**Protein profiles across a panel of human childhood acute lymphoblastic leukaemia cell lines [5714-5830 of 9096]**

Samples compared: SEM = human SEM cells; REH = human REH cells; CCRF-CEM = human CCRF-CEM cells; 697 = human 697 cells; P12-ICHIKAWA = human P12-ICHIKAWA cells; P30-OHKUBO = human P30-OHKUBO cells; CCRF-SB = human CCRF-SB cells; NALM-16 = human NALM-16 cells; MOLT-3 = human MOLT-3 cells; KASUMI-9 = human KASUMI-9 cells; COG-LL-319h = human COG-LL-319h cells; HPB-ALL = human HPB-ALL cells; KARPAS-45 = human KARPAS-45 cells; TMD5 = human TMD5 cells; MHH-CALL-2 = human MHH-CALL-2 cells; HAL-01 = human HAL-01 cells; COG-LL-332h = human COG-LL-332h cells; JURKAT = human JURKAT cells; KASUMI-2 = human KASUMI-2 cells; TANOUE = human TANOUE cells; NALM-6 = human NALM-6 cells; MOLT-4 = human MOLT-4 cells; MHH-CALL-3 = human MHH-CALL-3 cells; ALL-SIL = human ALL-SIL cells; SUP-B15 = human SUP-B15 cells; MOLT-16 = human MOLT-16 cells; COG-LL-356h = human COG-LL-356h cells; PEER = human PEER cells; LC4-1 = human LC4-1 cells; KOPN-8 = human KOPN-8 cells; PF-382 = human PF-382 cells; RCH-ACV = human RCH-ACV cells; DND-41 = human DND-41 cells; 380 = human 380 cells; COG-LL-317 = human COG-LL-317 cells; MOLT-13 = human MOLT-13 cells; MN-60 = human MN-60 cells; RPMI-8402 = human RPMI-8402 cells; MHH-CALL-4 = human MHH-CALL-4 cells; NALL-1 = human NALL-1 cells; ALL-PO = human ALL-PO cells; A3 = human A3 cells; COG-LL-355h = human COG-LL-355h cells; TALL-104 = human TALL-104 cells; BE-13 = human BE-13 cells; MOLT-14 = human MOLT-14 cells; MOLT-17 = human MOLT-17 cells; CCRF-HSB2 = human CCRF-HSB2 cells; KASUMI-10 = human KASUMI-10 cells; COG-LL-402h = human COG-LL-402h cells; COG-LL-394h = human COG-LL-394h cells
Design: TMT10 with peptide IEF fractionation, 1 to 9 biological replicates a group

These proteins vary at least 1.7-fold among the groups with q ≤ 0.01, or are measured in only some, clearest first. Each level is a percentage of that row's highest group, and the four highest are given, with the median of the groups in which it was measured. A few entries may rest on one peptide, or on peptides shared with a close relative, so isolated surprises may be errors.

gene	protein	levels
TRMT61B	tRNA (adenine(58)-N(1))-methyltransferase, mitochondrial	697 (100), MN-60 (99), KASUMI-10 (96), A3 (81), median of 51 (60)
HCCS	Holocytochrome c-type synthase	KASUMI-10 (100), TANOUE (79), MN-60 (72), NALM-16 (69), median of 51 (54)
FBXO34	F-box only protein 34	JURKAT (100), TALL-104 (94), NALM-6 (89), MHH-CALL-3 (89), median of 39 (46)
CAMK2G	Calcium/calmodulin-dependent protein kinase type II subunit gamma	NALL-1 (100), COG-LL-394h (92), COG-LL-355h (90), KOPN-8 (77), median of 49 (55)
HIF1AN	Hypoxia-inducible factor 1-alpha inhibitor	TALL-104 (100), DND-41 (85), CCRF-SB (82), PF-382 (81), median of 51 (65)
PFAS	Phosphoribosylformylglycinamidine synthase	697 (100), MN-60 (93), MHH-CALL-2 (90), NALM-6 (90), median of 51 (77)
ZNF562	zinc finger protein 562	HPB-ALL (100), RPMI-8402 (100), MOLT-13 (81), KASUMI-9 (72), median of 51 (54)
C19orf47	Uncharacterized protein C19orf47	HPB-ALL (100), ALL-SIL (95), P12-ICHIKAWA (94), A3 (92), median of 51 (74)
SAMD13	Sterile alpha motif domain-containing protein 13	PEER (100), SUP-B15 (82), P12-ICHIKAWA (54), MN-60 (54), median of 28 (35)
ALOX5AP	Arachidonate 5-lipoxygenase-activating protein	TANOUE (100), SEM (95), MN-60 (91), DND-41 (79), median of 51 (41)
PHYHIPL	Phytanoyl-CoA hydroxylase-interacting protein-like	CCRF-SB (100), KASUMI-10 (35), COG-LL-356h (18), COG-LL-332h (17), median of 15 (12)
CYBC1	Cytochrome b-245 chaperone 1	COG-LL-355h (100), COG-LL-394h (94), MHH-CALL-4 (87), COG-LL-402h (84), median of 51 (54)
NADK	NAD kinase	TANOUE (100), KASUMI-10 (93), 380 (88), COG-LL-402h (84), median of 51 (58)
PRICKLE3	Prickle planar cell polarity protein 3	TANOUE (100), NALM-16 (98), HPB-ALL (97), KASUMI-2 (95), median of 51 (65)
GNAS	Guanine nucleotide-binding protein G(s) subunit alpha isoforms short	NALM-16 (100), MHH-CALL-4 (96), RCH-ACV (91), COG-LL-319h (88), median of 51 (67)
ZC3H4	Zinc finger CCCH domain-containing protein 4	HPB-ALL (100), ALL-SIL (96), COG-LL-319h (93), 380 (90), median of 51 (76)
RIC8A	Chaperone Ric-8A	MN-60 (100), TALL-104 (86), KASUMI-2 (84), BE-13 (78), median of 51 (68)
SLAIN1	SLAIN motif-containing protein 1	P30-OHKUBO (100), LC4-1 (94), 697 (79), NALL-1 (75), median of 51 (55)
HS2ST1	Heparan sulfate 2-O-sulfotransferase 1	MN-60 (100), BE-13 (89), 380 (86), KOPN-8 (85), median of 51 (63)
NUDT15	Nucleotide triphosphate diphosphatase NUDT15	NALL-1 (100), NALM-6 (98), MOLT-14 (92), COG-LL-332h (91), median of 51 (75)
NUDCD1	NudC domain-containing protein 1	MOLT-3 (100), ALL-SIL (98), RCH-ACV (97), RPMI-8402 (95), median of 51 (79)
HEXD	Hexosaminidase D	MOLT-14 (100), KASUMI-10 (75), MOLT-13 (70), ALL-PO (66), median of 51 (34)
GCNT4	Beta-1,3-galactosyl-O-glycosyl-glycoprotein beta-1,6-N-acetylglucosaminyltransferase 4	KARPAS-45 (100), A3 (18), NALL-1 (10), TALL-104 (9), median of 8 (9)
NUTF2	Nuclear transport factor 2	MOLT-13 (100), DND-41 (96), MN-60 (95), NALL-1 (95), median of 51 (82)
CRYZL1	Quinone oxidoreductase-like protein 1	ALL-PO (100), RPMI-8402 (100), NALM-16 (98), TALL-104 (85), median of 51 (67)
WDR41	WD repeat-containing protein 41	ALL-SIL (100), TANOUE (99), BE-13 (97), PEER (97), median of 51 (66)
ECSIT	Evolutionarily conserved signaling intermediate in Toll pathway, mitochondrial	JURKAT (100), MN-60 (88), A3 (82), CCRF-SB (77), median of 51 (63)
RBM15B	Putative RNA-binding protein 15B	MOLT-14 (100), RPMI-8402 (96), COG-LL-317 (95), KARPAS-45 (94), median of 51 (82)
TBCD	Tubulin-specific chaperone D	MOLT-14 (100), ALL-PO (99), ALL-SIL (97), P12-ICHIKAWA (91), median of 51 (69)
GPAT4	Glycerol-3-phosphate acyltransferase 4	ALL-PO (100), RCH-ACV (98), NALL-1 (84), MOLT-3 (82), median of 51 (63)
KCNK6	Potassium channel subfamily K member 6	TALL-104 (100), COG-LL-355h (98), CCRF-HSB2 (82), COG-LL-317 (78), median of 45 (36)
KIF16B	kinesin family member 16B	REH (100), NALM-16 (62), MHH-CALL-2 (59), RCH-ACV (50), median of 26 (21)
TMEM41A	Transmembrane protein 41A	COG-LL-355h (100), HPB-ALL (98), COG-LL-356h (94), MOLT-13 (88), median of 51 (70)
PDRG1	p53 and DNA damage-regulated protein 1	ALL-PO (100), DND-41 (81), KARPAS-45 (79), NALL-1 (78), median of 51 (60)
CCDC88A	coiled-coil domain containing 88A	KARPAS-45 (100), LC4-1 (48), NALM-16 (47), PF-382 (37), median of 38 (24)
ZNF131	Zinc finger protein 131	COG-LL-394h (100), MOLT-13 (81), ALL-SIL (81), KASUMI-9 (81), median of 51 (67)
POLI	DNA polymerase iota	COG-LL-355h (100), DND-41 (97), MN-60 (93), ALL-SIL (85), median of 51 (57)
PLEKHM1	Pleckstrin homology domain-containing family M member 1	TALL-104 (100), COG-LL-332h (94), RPMI-8402 (80), MOLT-3 (76), median of 51 (57)
MYBL1	Myb-related protein A	ALL-SIL (100), KOPN-8 (78), MHH-CALL-2 (76), MHH-CALL-3 (67), median of 46 (38)
TGOLN2	Trans-Golgi network integral membrane protein 2	SUP-B15 (100), SEM (74), MOLT-16 (71), MN-60 (67), median of 51 (49)
ABCB7	Iron-sulfur clusters transporter ABCB7, mitochondrial	KASUMI-10 (100), COG-LL-355h (72), LC4-1 (70), BE-13 (69), median of 51 (56)
BAZ1B	Tyrosine-protein kinase BAZ1B	SEM (100), REH (93), HPB-ALL (92), TANOUE (91), median of 51 (77)
PDCD5	Programmed cell death protein 5	TANOUE (100), ALL-PO (92), CCRF-SB (91), LC4-1 (86), median of 51 (71)
POLE	DNA polymerase epsilon catalytic subunit A	KARPAS-45 (100), RPMI-8402 (96), PEER (82), BE-13 (79), median of 51 (58)
SULT1A1	Sulfotransferase 1A1	ALL-PO (100), MOLT-13 (90), KASUMI-9 (15), 697 (15), median of 22 (11)
USP53	ubiquitin specific peptidase 53	MN-60 (100), NALL-1 (88), MHH-CALL-4 (67), RPMI-8402 (53), median of 46 (33)
PNPO	Pyridoxine-5'-phosphate oxidase	CCRF-SB (100), ALL-SIL (96), COG-LL-394h (94), NALL-1 (92), median of 51 (68)
ABTB2	Ankyrin repeat and BTB/POZ domain-containing protein 2	COG-LL-356h (100), NALM-16 (63), MOLT-14 (49), CCRF-SB (48), median of 33 (22)
ETFB	Electron transfer flavoprotein subunit beta	TALL-104 (100), COG-LL-394h (99), KASUMI-10 (98), MHH-CALL-4 (91), median of 51 (67)
SMARCAL1	SWI/SNF-related matrix-associated actin-dependent regulator of chromatin subfamily A-like protein 1	CCRF-CEM (100), COG-LL-319h (98), MOLT-14 (93), MOLT-13 (92), median of 51 (71)
NCOA1	Nuclear receptor coactivator 1	KARPAS-45 (100), P12-ICHIKAWA (55), HPB-ALL (44), COG-LL-332h (41), median of 34 (28)
TOM1L1	target of myb1 like 1 membrane trafficking protein	A3 (100), TALL-104 (32), PEER (15), LC4-1 (14), median of 16 (12)
TOR3A	Torsin-3A	CCRF-SB (100), COG-LL-394h (94), COG-LL-356h (83), MHH-CALL-3 (83), median of 51 (61)
TMTC4	Protein O-mannosyl-transferase TMTC4	MN-60 (100), LC4-1 (93), KASUMI-2 (84), MHH-CALL-3 (83), median of 51 (54)
CDC7	Cell division cycle 7-related protein kinase	HPB-ALL (100), RCH-ACV (91), KARPAS-45 (90), A3 (87), median of 51 (70)
ARMT1	Damage-control phosphatase ARMT1	TALL-104 (100), PEER (100), ALL-PO (99), MN-60 (98), median of 51 (70)
AP4E1	AP-4 complex subunit epsilon-1	MN-60 (100), TALL-104 (98), SUP-B15 (96), NALM-16 (95), median of 51 (81)
C15orf39	Uncharacterized protein C15orf39	ALL-SIL (100), CCRF-SB (96), KOPN-8 (83), COG-LL-356h (81), median of 51 (56)
CUEDC2	CUE domain-containing protein 2	697 (100), NALL-1 (92), LC4-1 (85), DND-41 (82), median of 51 (63)
AKAP8L	A-kinase anchor protein 8-like	ALL-PO (100), MN-60 (88), NALL-1 (85), COG-LL-355h (83), median of 51 (72)
ZNF48	Zinc finger protein 48	HPB-ALL (100), REH (72), CCRF-HSB2 (65), LC4-1 (64), median of 51 (52)
AAMDC	Mth938 domain-containing protein	RPMI-8402 (100), ALL-SIL (100), MOLT-14 (96), COG-LL-394h (90), median of 51 (62)
SELPLG	selectin P ligand	TALL-104 (100), ALL-SIL (72), P12-ICHIKAWA (54), JURKAT (54), median of 51 (27)
RABL2B	Rab-like protein 2B	MOLT-14 (100), MOLT-13 (99), MN-60 (98), COG-LL-319h (83), median of 51 (61)
ACADSB	Short/branched chain specific acyl-CoA dehydrogenase, mitochondrial	TALL-104 (100), KASUMI-10 (89), COG-LL-356h (86), COG-LL-402h (85), median of 51 (57)
EAF2	ELL-associated factor 2	MN-60 (100), COG-LL-356h (99), 380 (97), KOPN-8 (94), median of 51 (54)
RDH11	Retinol dehydrogenase 11	BE-13 (100), NALM-16 (98), TANOUE (93), KASUMI-9 (86), median of 51 (68)
CHMP1B	Charged multivesicular body protein 1b	MHH-CALL-2 (100), COG-LL-402h (97), TMD5 (81), COG-LL-319h (78), median of 51 (58)
MRPL46	Large ribosomal subunit protein mL46	MN-60 (100), TANOUE (92), COG-LL-356h (87), ALL-PO (86), median of 51 (67)
OTUD5	OTU domain-containing protein 5	TANOUE (100), PEER (87), JURKAT (84), A3 (72), median of 51 (46)
ZNF740	Zinc finger protein 740	COG-LL-394h (100), MHH-CALL-4 (94), TMD5 (90), 380 (87), median of 51 (69)
HERC6	Probable E3 ubiquitin-protein ligase HERC6	COG-LL-356h (100), MOLT-4 (84), CCRF-SB (56), NALM-16 (44), median of 50 (28)
NEMP1	Nuclear envelope integral membrane protein 1	HPB-ALL (100), NALL-1 (94), ALL-SIL (88), MOLT-4 (84), median of 51 (67)
IP6K1	Inositol hexakisphosphate kinase 1	RPMI-8402 (100), JURKAT (90), MOLT-17 (89), PEER (88), median of 51 (71)
RPS6KA2	Ribosomal protein S6 kinase alpha-2	MHH-CALL-4 (100), MOLT-13 (26), CCRF-SB (24), TMD5 (23), median of 21 (11)
TBC1D10B	TBC1 domain family member 10B	CCRF-HSB2 (100), COG-LL-394h (91), TALL-104 (89), KARPAS-45 (85), median of 51 (69)
FNIP1	Folliculin-interacting protein 1	CCRF-HSB2 (100), COG-LL-332h (83), TALL-104 (81), HPB-ALL (79), median of 51 (64)
PER1	Period circadian protein homolog 1	JURKAT (100), PEER (98), TANOUE (90), MOLT-17 (89), median of 51 (63)
GNL3	Guanine nucleotide-binding protein-like 3	ALL-PO (100), 697 (85), SUP-B15 (80), JURKAT (79), median of 51 (59)
TPD52L1	Tumor protein D53	CCRF-SB (100), BE-13 (17), TANOUE (16), COG-LL-317 (15), median of 22 (11)
CIP2A	Protein CIP2A	CCRF-CEM (100), P12-ICHIKAWA (99), KARPAS-45 (93), RPMI-8402 (92), median of 51 (70)
TLCD3A	TLC domain-containing protein 3A	A3 (100), PEER (99), REH (89), HAL-01 (85), median of 51 (50)
OXNAD1	oxidoreductase NAD binding domain containing 1	LC4-1 (100), COG-LL-394h (98), MN-60 (92), KASUMI-10 (81), median of 51 (64)
TBCK	TBC domain-containing protein kinase-like protein	KASUMI-10 (100), TALL-104 (96), KASUMI-9 (95), P30-OHKUBO (95), median of 51 (69)
RUVBL1	RuvB-like 1	MN-60 (100), MOLT-14 (94), MOLT-4 (91), KARPAS-45 (90), median of 51 (78)
DNTTIP1	Deoxynucleotidyltransferase terminal-interacting protein 1	COG-LL-355h (100), TALL-104 (96), CCRF-HSB2 (91), NALL-1 (91), median of 51 (73)
STON1	Stonin-1	NALM-16 (100), MHH-CALL-2 (71), 697 (66), TMD5 (60), median of 35 (23)
IFNGR1	interferon gamma receptor 1	COG-LL-317 (100), KOPN-8 (92), COG-LL-356h (84), COG-LL-355h (76), median of 51 (50)
TMEM39B	Transmembrane protein 39B	COG-LL-319h (100), COG-LL-402h (95), 697 (74), KASUMI-2 (73), median of 51 (53)
DHRS13	Dehydrogenase/reductase SDR family member 13	COG-LL-394h (100), MHH-CALL-2 (84), PEER (84), COG-LL-355h (84), median of 51 (59)
TMCC1	Transmembrane and coiled-coil domains protein 1	COG-LL-355h (100), COG-LL-402h (75), COG-LL-356h (73), ALL-PO (71), median of 51 (58)
MOCS3	Adenylyltransferase and sulfurtransferase MOCS3	MOLT-13 (100), MOLT-4 (94), COG-LL-394h (89), MOLT-14 (87), median of 51 (62)
CREB3L2	Cyclic AMP-responsive element-binding protein 3-like protein 2	PEER (100), TANOUE (89), CCRF-SB (83), COG-LL-356h (80), median of 51 (51)
TEF	Thyrotroph embryonic factor	DND-41 (100), KARPAS-45 (89), ALL-PO (84), COG-LL-355h (84), median of 46 (54)
KIFC1	Kinesin-like protein KIFC1	380 (100), HPB-ALL (91), MHH-CALL-3 (90), MOLT-17 (81), median of 51 (57)
NIPSNAP2	Protein NipSnap homolog 2	KASUMI-10 (100), PEER (90), MOLT-14 (83), COG-LL-355h (82), median of 51 (56)
VMA22	Vacuolar ATPase assembly protein VMA22	NALM-16 (100), COG-LL-355h (90), COG-LL-332h (90), BE-13 (88), median of 51 (61)
NOS2	nitric oxide synthase 2	NALL-1 (100), COG-LL-355h (88), TALL-104 (46), KASUMI-9 (36), median of 15 (28)
RPTOR	Regulatory-associated protein of mTOR	MOLT-14 (100), ALL-SIL (82), MOLT-13 (77), MN-60 (75), median of 51 (62)
TMEM268	Transmembrane protein 268	MHH-CALL-3 (100), 697 (64), NALM-16 (64), SUP-B15 (62), median of 51 (44)
RNF181	E3 ubiquitin-protein ligase RNF181	JURKAT (100), PEER (95), PF-382 (81), A3 (81), median of 51 (61)
TSEN2	tRNA-splicing endonuclease subunit Sen2	MOLT-14 (100), RCH-ACV (100), ALL-PO (99), MOLT-4 (94), median of 51 (74)
OGDH	2-oxoglutarate dehydrogenase complex component E1	KASUMI-10 (100), TALL-104 (95), TANOUE (87), COG-LL-356h (83), median of 51 (55)
ANLN	Anillin	MOLT-17 (100), TANOUE (95), SUP-B15 (84), CCRF-CEM (81), median of 51 (56)
SEPTIN9	Septin-9	ALL-SIL (100), TALL-104 (96), MHH-CALL-4 (94), COG-LL-394h (91), median of 51 (71)
CDCP1	CUB domain-containing protein 1	CCRF-SB (100), RPMI-8402 (9), COG-LL-332h (7), MHH-CALL-4 (6), median of 7 (6)
NME1-NME2	NME1-NME2 readthrough	ALL-SIL (100), TANOUE (98), MN-60 (96), 697 (93), median of 51 (77)
LANCL2	LanC-like protein 2	CCRF-SB (100), TANOUE (92), KARPAS-45 (91), BE-13 (89), median of 51 (61)
RAB1A	Ras-related protein Rab-1A	COG-LL-355h (100), TANOUE (94), CCRF-SB (89), MN-60 (85), median of 51 (67)
GSTA1	Glutathione S-transferase A1	ALL-PO (100), 697 (76), COG-LL-394h (61), MHH-CALL-4 (60), median of 28 (44)
DVL3	Segment polarity protein dishevelled homolog DVL-3	380 (100), 697 (99), COG-LL-319h (93), KARPAS-45 (86), median of 51 (59)
TMCO1	transmembrane and coiled-coil domains 1	DND-41 (100), CCRF-CEM (91), P12-ICHIKAWA (83), HPB-ALL (83), median of 51 (63)
VRK1	Serine/threonine-protein kinase VRK1	HPB-ALL (100), NALM-16 (94), 380 (90), TANOUE (88), median of 51 (72)
CCDC34	Coiled-coil domain-containing protein 34	JURKAT (100), BE-13 (73), A3 (70), REH (61), median of 51 (36)
TEDC2	Tubulin epsilon and delta complex protein 2	PEER (100), TANOUE (99), DND-41 (94), CCRF-SB (91), median of 51 (62)
LTA4H	Leukotriene A-4 hydrolase	MN-60 (100), ALL-PO (97), NALM-6 (91), 697 (87), median of 51 (64)
EDRF1	Erythroid differentiation-related factor 1	CCRF-SB (100), JURKAT (93), COG-LL-356h (91), A3 (87), median of 51 (51)